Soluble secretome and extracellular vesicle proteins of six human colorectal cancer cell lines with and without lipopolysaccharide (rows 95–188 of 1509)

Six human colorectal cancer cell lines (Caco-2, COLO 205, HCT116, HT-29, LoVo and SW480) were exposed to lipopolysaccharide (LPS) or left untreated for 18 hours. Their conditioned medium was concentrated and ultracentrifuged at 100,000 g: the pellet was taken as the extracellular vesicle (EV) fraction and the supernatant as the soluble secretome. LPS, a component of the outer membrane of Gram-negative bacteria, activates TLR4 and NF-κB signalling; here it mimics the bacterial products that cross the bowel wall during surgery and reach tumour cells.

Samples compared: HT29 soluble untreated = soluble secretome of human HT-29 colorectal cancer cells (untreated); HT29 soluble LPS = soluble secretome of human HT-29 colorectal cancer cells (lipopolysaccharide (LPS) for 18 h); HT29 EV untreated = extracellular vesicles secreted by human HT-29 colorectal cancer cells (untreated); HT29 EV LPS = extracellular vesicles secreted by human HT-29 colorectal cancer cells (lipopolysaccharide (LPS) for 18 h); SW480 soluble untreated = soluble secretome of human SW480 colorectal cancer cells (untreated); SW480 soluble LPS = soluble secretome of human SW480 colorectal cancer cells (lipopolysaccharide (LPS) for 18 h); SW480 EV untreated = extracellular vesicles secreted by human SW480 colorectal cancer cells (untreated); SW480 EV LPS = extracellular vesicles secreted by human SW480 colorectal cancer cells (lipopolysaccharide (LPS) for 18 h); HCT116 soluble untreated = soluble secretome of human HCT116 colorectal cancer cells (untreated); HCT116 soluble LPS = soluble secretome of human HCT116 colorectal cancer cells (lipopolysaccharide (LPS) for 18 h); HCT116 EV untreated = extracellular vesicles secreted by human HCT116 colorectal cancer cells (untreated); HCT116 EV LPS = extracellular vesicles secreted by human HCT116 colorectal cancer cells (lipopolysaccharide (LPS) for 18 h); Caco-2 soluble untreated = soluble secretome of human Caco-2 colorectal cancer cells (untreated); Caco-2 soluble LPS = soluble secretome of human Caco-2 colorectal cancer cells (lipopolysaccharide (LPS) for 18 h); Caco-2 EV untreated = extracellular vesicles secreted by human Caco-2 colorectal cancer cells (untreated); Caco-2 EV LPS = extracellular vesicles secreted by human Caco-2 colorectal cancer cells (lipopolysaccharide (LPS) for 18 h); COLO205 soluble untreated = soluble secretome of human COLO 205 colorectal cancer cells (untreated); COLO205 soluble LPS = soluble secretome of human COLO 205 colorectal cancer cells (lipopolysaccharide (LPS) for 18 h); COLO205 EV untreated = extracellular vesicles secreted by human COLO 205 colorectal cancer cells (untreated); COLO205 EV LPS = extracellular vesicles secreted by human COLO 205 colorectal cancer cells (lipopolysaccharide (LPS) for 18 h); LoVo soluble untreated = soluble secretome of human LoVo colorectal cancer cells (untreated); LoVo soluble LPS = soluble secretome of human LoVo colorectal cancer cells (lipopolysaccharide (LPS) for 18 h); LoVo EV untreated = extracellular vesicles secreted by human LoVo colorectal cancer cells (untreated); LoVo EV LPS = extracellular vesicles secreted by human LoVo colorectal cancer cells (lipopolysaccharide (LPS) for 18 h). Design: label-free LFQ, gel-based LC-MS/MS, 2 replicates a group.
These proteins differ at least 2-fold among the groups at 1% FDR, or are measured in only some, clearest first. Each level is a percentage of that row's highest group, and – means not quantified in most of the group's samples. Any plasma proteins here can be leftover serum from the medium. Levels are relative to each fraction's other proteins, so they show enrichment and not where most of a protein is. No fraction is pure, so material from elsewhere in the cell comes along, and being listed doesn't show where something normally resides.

Gene name,Protein,HT29 soluble untreated,HT29 soluble LPS,HT29 EV untreated,HT29 EV LPS,SW480 soluble untreated,SW480 soluble LPS,SW480 EV untreated,SW480 EV LPS,HCT116 soluble untreated,HCT116 soluble LPS,HCT116 EV untreated,HCT116 EV LPS,Caco-2 soluble untreated,Caco-2 soluble LPS,Caco-2 EV untreated,Caco-2 EV LPS,COLO205 soluble untreated,COLO205 soluble LPS,COLO205 EV untreated,COLO205 EV LPS,LoVo soluble untreated,LoVo soluble LPS,LoVo EV untreated,LoVo EV LPS
ACSL4,Long-chain-fatty-acid--CoA ligase 4,<1,<1,43,68,<1,<1,100,69,–,–,11,14,–,<1,82,47,–,–,46,46,–,–,8,15
SLC2A3/SLC2A14,"Solute carrier family 2, facilitated glucose transporter member 3",–,–,20,<1,1,1,52,51,–,–,–,–,1,1,100,82,–,–,–,–,–,–,–,–
FBLN1,Fibulin-1,–,–,–,–,1,1,–,1,<1,<1,–,–,100,76,7,9,–,<1,–,–,<1,–,–,–
CHMP2B,Charged multivesicular body protein 2b,–,<1,4,3,<1,–,2,5,–,–,1,2,–,<1,100,74,–,–,5,6,<1,<1,4,1
BROX,BRO1 domain-containing protein BROX,4,4,13,17,2,2,10,9,2,2,10,9,2,2,100,76,3,4,52,68,4,4,5,6
ATP1B3,Sodium/potassium-transporting ATPase subunit beta-3,–,–,20,11,2,3,100,71,<1,<1,37,36,3,2,32,29,<1,–,6,8,<1,<1,15,16
PSAP,Prosaposin,46,43,23,6,7,6,<1,1,16,15,1,<1,100,96,6,7,32,41,3,3,39,43,13,7
CTSB,Cathepsin B,9,9,1,1,90,100,5,10,7,7,1,1,58,54,1,1,10,14,<1,–,7,8,<1,1
PRKDC,DNA-dependent protein kinase catalytic subunit,6,10,19,41,9,8,44,25,<1,1,8,9,4,7,67,100,7,6,93,81,2,3,38,48
THBS1,Thrombospondin-1,51,43,5,7,7,8,<1,–,40,43,28,23,13,16,<1,3,54,72,26,13,100,96,71,41
GRN,Progranulin,100,93,44,6,25,21,<1,17,17,15,–,<1,35,32,<1,1,44,54,4,1,41,38,10,4
CTSA,Lysosomal protective protein,34,38,9,6,20,18,<1,3,2,2,–,2,100,93,6,5,17,33,2,2,9,13,3,2
HLA-A,"HLA class I histocompatibility antigen, A alpha chain",23,25,40,38,25,26,100,84,9,9,46,37,2,2,18,20,40,56,57,47,2,1,1,3
PLOD3,Multifunctional procollagen lysine hydroxylase and glycosyltransferase LH3,36,30,20,5,100,96,13,25,12,12,<1,<1,18,18,–,<1,46,46,5,3,32,32,7,4
SQSTM1,Sequestosome-1,1,1,32,32,3,2,48,37,<1,<1,30,30,–,2,30,24,2,3,10,4,–,<1,64,100
SLC7A5,Large neutral amino acids transporter small subunit 1,–,<1,17,19,2,3,100,49,<1,<1,34,37,–,–,22,17,<1,<1,54,18,–,<1,27,32
TINAGL1,Tubulointerstitial nephritis antigen-like,33,37,17,10,30,34,22,23,2,3,3,8,<1,<1,3,1,57,100,41,30,14,16,12,13
SPTAN1,"Spectrin alpha chain, non-erythrocytic 1",40,37,19,30,25,23,19,15,11,10,4,2,100,100,30,34,25,20,23,17,8,8,4,3
SPINT1,Kunitz-type protease inhibitor 1,43,44,7,7,16,20,1,4,8,8,<1,<1,10,10,10,3,58,100,7,6,4,4,1,<1
MVP,Major vault protein,11,11,46,85,–,–,–,–,3,5,60,52,2,2,39,37,2,1,33,38,2,2,73,100
CTSD,Cathepsin D,100,94,16,10,55,52,7,14,5,6,<1,<1,72,72,7,6,44,72,4,2,26,33,5,3
ROR1,Inactive tyrosine-protein kinase transmembrane receptor ROR1,<1,<1,2,6,–,–,<1,<1,–,–,–,<1,–,–,<1,–,2,3,76,100,–,–,–,<1
RNASET2,Ribonuclease T2,100,88,11,7,16,18,1,1,6,6,–,–,53,45,–,–,54,62,5,–,23,22,3,3
SERPINH1,Serpin H1,4,2,4,3,7,5,6,6,23,34,17,22,96,100,41,39,4,3,1,–,6,7,6,5
MYO1E/MYO1F,Unconventional myosin-Ie,–,–,<1,3,–,–,2,–,–,–,1,<1,–,–,100,76,–,–,<1,<1,–,–,<1,1
TIMP1,Metalloproteinase inhibitor 1,65,59,5,4,73,88,6,3,54,56,7,5,<1,–,–,–,51,78,3,2,67,100,4,4
PKP3,Plakophilin-3,1,3,42,50,2,1,75,35,–,<1,6,5,8,7,33,38,2,3,100,86,2,–,4,8
CAPG,Macrophage-capping protein,100,96,47,61,33,28,21,17,39,38,10,24,2,2,–,–,95,84,56,53,86,97,33,43
PROS1,Vitamin K-dependent protein S,<1,<1,<1,–,–,–,–,–,11,7,<1,–,100,76,<1,2,<1,<1,–,–,<1,–,<1,–
CTSV/CTSL3P/CTSK,Cathepsin L2,5,6,<1,–,16,15,<1,2,3,4,<1,<1,100,95,3,4,13,14,1,<1,13,12,2,1
SERPINB5,Serpin B5,8,8,1,2,–,–,–,–,8,9,3,4,–,–,–,–,5,11,<1,2,87,100,39,41
CHMP4B,Charged multivesicular body protein 4b,<1,<1,4,7,<1,<1,5,6,–,<1,1,2,1,1,100,64,<1,<1,8,2,<1,<1,<1,2
ST14,Suppressor of tumorigenicity 14 protein,32,25,52,74,16,17,34,38,6,8,35,32,72,72,3,3,29,27,63,100,11,9,34,40
CPVL,Probable serine carboxypeptidase CPVL,3,3,2,–,1,1,–,–,2,2,–,–,95,100,1,2,<1,–,–,–,2,<1,<1,–
DNAJA1,DnaJ homolog subfamily A member 1,2,17,29,54,13,12,60,46,9,11,66,70,10,9,54,43,7,12,100,86,4,8,27,26
AKR1B10,Aldo-keto reductase family 1 member B10,100,94,17,22,–,–,–,–,–,–,–,–,–,–,–,–,12,9,1,<1,4,4,–,–
EFNB1,Ephrin-B1,54,42,18,26,45,54,22,38,4,5,2,2,6,6,2,2,81,100,27,30,13,14,17,16
IGF2,Insulin-like growth factor 2,32,23,5,4,3,1,–,–,<1,1,–,<1,15,22,2,4,1,1,–,–,100,96,6,6
GPC3/ERO1A,Glypican-3,–,–,–,–,–,–,–,–,–,–,–,–,100,80,18,19,<1,<1,–,–,–,–,–,–
MDH2,"Malate dehydrogenase, mitochondrial",49,40,5,1,51,48,2,3,27,26,3,2,31,27,<1,<1,60,51,4,2,92,100,12,10
HNRNPA2B1,Heterogeneous nuclear ribonucleoproteins A2/B1,92,68,15,15,55,57,9,12,55,52,16,14,100,87,1,2,97,95,10,5,72,81,14,11
EPS8,Epidermal growth factor receptor kinase substrate 8,<1,<1,8,20,–,–,–,–,–,–,<1,<1,–,–,28,18,1,1,42,39,6,5,76,100
CNP,"2',3'-cyclic-nucleotide 3'-phosphodiesterase",–,–,35,39,<1,–,100,87,–,–,20,23,–,–,33,26,–,–,32,34,–,–,14,12
APP,Amyloid-beta precursor protein,46,52,20,6,44,37,4,6,55,49,3,1,27,29,4,5,83,100,10,4,9,10,2,<1
GOLM1,Golgi membrane protein 1,8,8,5,4,61,55,7,14,34,41,1,<1,100,81,12,9,1,3,3,1,41,36,15,14
MELTF,Melanotransferrin,–,<1,–,–,4,3,21,16,2,2,16,17,15,10,100,73,6,7,13,17,6,5,4,3
NPC2,NPC intracellular cholesterol transporter 2,24,22,3,2,29,31,2,13,12,11,<1,7,100,99,2,2,25,27,1,1,17,22,<1,<1
CDH1,Cadherin-1,68,51,26,14,9,10,<1,2,10,13,1,2,100,80,36,31,85,99,14,10,50,41,17,9
IGSF3,Immunoglobulin superfamily member 3,<1,1,38,100,–,–,6,4,–,–,65,50,–,–,15,27,<1,<1,68,87,–,–,4,13
LAMC2,Laminin subunit gamma-2,9,6,3,2,53,55,19,25,27,27,17,14,98,100,35,46,10,12,9,9,27,32,31,35
USP8,Ubiquitin carboxyl-terminal hydrolase 8,<1,<1,<1,2,<1,–,<1,<1,<1,<1,1,2,–,–,100,71,<1,–,1,2,1,<1,1,1
TFPI,Tissue factor pathway inhibitor,16,13,3,3,–,–,–,–,1,2,–,–,26,22,–,–,70,100,18,18,3,6,–,<1
GNS,N-acetylglucosamine-6-sulfatase,19,35,22,1,6,5,<1,7,3,2,–,–,100,99,5,7,18,28,<1,–,40,40,11,4
EXT2,Exostosin-2,60,38,15,–,4,5,–,1,<1,2,–,–,3,5,–,–,100,91,5,–,7,7,6,–
CEMIP,Cell migration-inducing and hyaluronan-binding protein,17,20,19,36,16,15,22,17,–,–,–,–,<1,<1,–,–,23,22,100,78,7,9,38,36
ACACA,Acetyl-CoA carboxylase 1,8,18,20,58,4,4,17,7,<1,<1,9,9,<1,<1,9,18,9,8,100,63,–,–,8,4
HNRNPA1,Heterogeneous nuclear ribonucleoprotein A1,53,41,7,8,44,41,8,10,47,43,17,13,100,98,3,1,53,48,6,2,70,71,18,13
LIMA1,LIM domain and actin-binding protein 1,8,10,38,70,4,3,14,8,1,2,4,4,24,30,27,15,15,18,86,100,23,17,37,33
EPS8L2,Epidermal growth factor receptor kinase substrate 8-like protein 2,3,5,11,16,3,2,9,7,2,2,5,6,3,3,100,66,4,4,18,18,–,–,<1,<1
HSPE1,"10 kDa heat shock protein, mitochondrial",30,27,5,4,49,39,2,1,21,20,2,3,56,59,15,4,51,60,6,10,64,100,11,8
CALR,Calreticulin,9,18,5,1,12,12,1,1,54,59,<1,<1,100,81,3,4,25,31,1,<1,12,20,<1,2
MUC13,Mucin-13,–,–,2,3,–,–,<1,–,–,–,–,–,2,1,100,77,–,–,1,2,–,–,5,7
CTSZ,Cathepsin Z,89,87,7,6,43,44,5,8,8,10,–,–,83,67,–,2,77,100,7,3,52,45,5,5
CLEC3A,C-type lectin domain family 3 member A,5,6,2,3,–,–,–,–,–,–,–,–,–,–,–,–,<1,–,–,–,92,100,14,3
CD2AP,CD2-associated protein,3,3,2,1,<1,<1,–,–,1,2,7,5,4,4,100,100,5,3,18,16,1,2,2,3
ARHGAP18,Rho GTPase-activating protein 18,21,23,28,30,<1,–,–,–,52,55,91,100,5,5,58,23,13,13,25,19,9,9,16,8
VGF,Neurosecretory protein VGF,3,–,–,–,94,100,29,51,16,18,6,4,–,–,–,–,–,–,–,–,<1,<1,<1,–
CD44,CD44 antigen,61,52,55,63,20,19,43,38,63,42,50,55,2,1,3,2,52,53,31,37,10,10,100,97
SSB,Lupus La protein,38,41,7,1,50,44,9,15,36,42,1,1,43,32,11,2,86,100,5,1,21,37,4,3
ASNS,Asparagine synthetase [glutamine-hydrolyzing],10,14,45,21,71,63,100,89,73,55,90,70,4,1,5,15,20,7,72,56,23,23,47,56
GNAI1,Guanine nucleotide-binding protein G(i) subunit alpha-1,2,<1,46,73,–,–,13,7,3,<1,97,99,–,–,–,–,2,2,100,86,–,<1,12,12
QPRT,Nicotinate-nucleotide pyrophosphorylase [carboxylating],–,–,–,–,<1,–,–,–,–,–,–,–,100,35,9,8,<1,<1,–,–,–,–,–,–
PSMB2,Proteasome subunit beta type-2,58,56,6,10,76,77,1,39,81,79,–,58,53,56,–,–,100,87,–,–,57,51,2,2
CPNE1,Copine-1,–,4,78,81,9,12,81,62,–,–,20,19,8,13,86,86,1,2,100,47,–,–,4,6
F11R,Junctional adhesion molecule A,27,22,30,40,<1,2,16,9,8,10,30,27,100,80,26,22,43,52,51,50,10,11,14,22
FSCN1,Fascin,2,–,20,–,36,42,36,34,100,81,50,40,4,3,2,–,3,2,–,–,22,18,14,11
SPTBN1,"Spectrin beta chain, non-erythrocytic 1",28,27,16,25,20,19,18,14,10,9,6,6,94,100,52,46,17,16,20,18,7,6,4,4
LAMA3,Laminin subunit alpha-3,25,20,5,10,100,94,31,27,7,9,3,1,22,23,1,2,42,36,24,8,39,43,45,52
YES1/FGR,Tyrosine-protein kinase Yes,3,8,64,83,1,<1,90,65,–,–,28,31,2,2,63,38,3,4,88,100,–,–,5,11
LCP1,Plastin-2,5,4,5,4,4,5,3,4,4,4,2,2,100,98,59,38,5,4,5,6,6,6,3,5
UGGT1,UDP-glucose:glycoprotein glucosyltransferase 1,3,3,<1,2,3,2,<1,<1,14,13,1,1,100,80,3,5,5,5,<1,–,8,9,2,<1
ROCK2,Rho-associated protein kinase 2,26,30,26,30,18,19,37,29,5,5,8,15,18,18,100,69,16,15,29,29,2,2,<1,3
UEVLD,Ubiquitin-conjugating enzyme E2 variant 3,<1,<1,5,4,–,<1,7,4,–,–,–,1,<1,<1,100,81,<1,<1,65,61,–,–,–,2
ALPP,"Alkaline phosphatase, placental type",–,–,–,–,–,–,<1,–,–,–,–,–,4,3,100,81,–,–,–,–,<1,<1,45,58
EPB41L2,Band 4.1-like protein 2,5,2,47,57,1,<1,79,34,7,5,40,53,1,3,27,19,<1,4,42,45,17,9,46,100
MARCKS,Myristoylated alanine-rich C-kinase substrate,2,3,14,34,<1,1,5,3,<1,<1,4,4,2,1,100,40,3,2,36,38,–,–,–,–
NEO1,Neogenin,100,80,18,25,41,50,<1,10,20,19,–,–,25,22,–,–,53,58,4,–,5,2,2,–
CEMIP2,Cell surface hyaluronidase CEMIP2,1,1,10,20,–,–,12,6,–,–,<1,2,–,–,–,–,2,3,79,100,–,–,3,4
PKP2,Plakophilin-2,–,–,21,21,–,–,100,69,–,–,2,6,5,1,98,90,1,2,58,56,–,–,9,8
COCH,Cochlin,1,2,–,–,<1,<1,–,–,–,–,–,–,16,14,–,–,7,7,–,–,92,100,37,23
LTBP3,Latent-transforming growth factor beta-binding protein 3,14,10,1,–,100,88,35,47,29,28,21,19,6,9,–,–,4,6,–,2,–,–,–,–
MTAP,S-methyl-5'-thioadenosine phosphorylase,63,70,19,11,15,13,3,2,85,92,40,42,3,5,–,–,100,68,21,32,51,63,11,12
CHMP2A,Charged multivesicular body protein 2a,<1,–,24,32,<1,<1,13,6,–,–,4,4,<1,–,100,94,<1,<1,19,32,<1,<1,55,7
PHGDH,D-3-phosphoglycerate dehydrogenase,1,2,24,18,8,10,51,51,4,5,18,16,18,15,58,44,7,10,39,37,17,20,74,100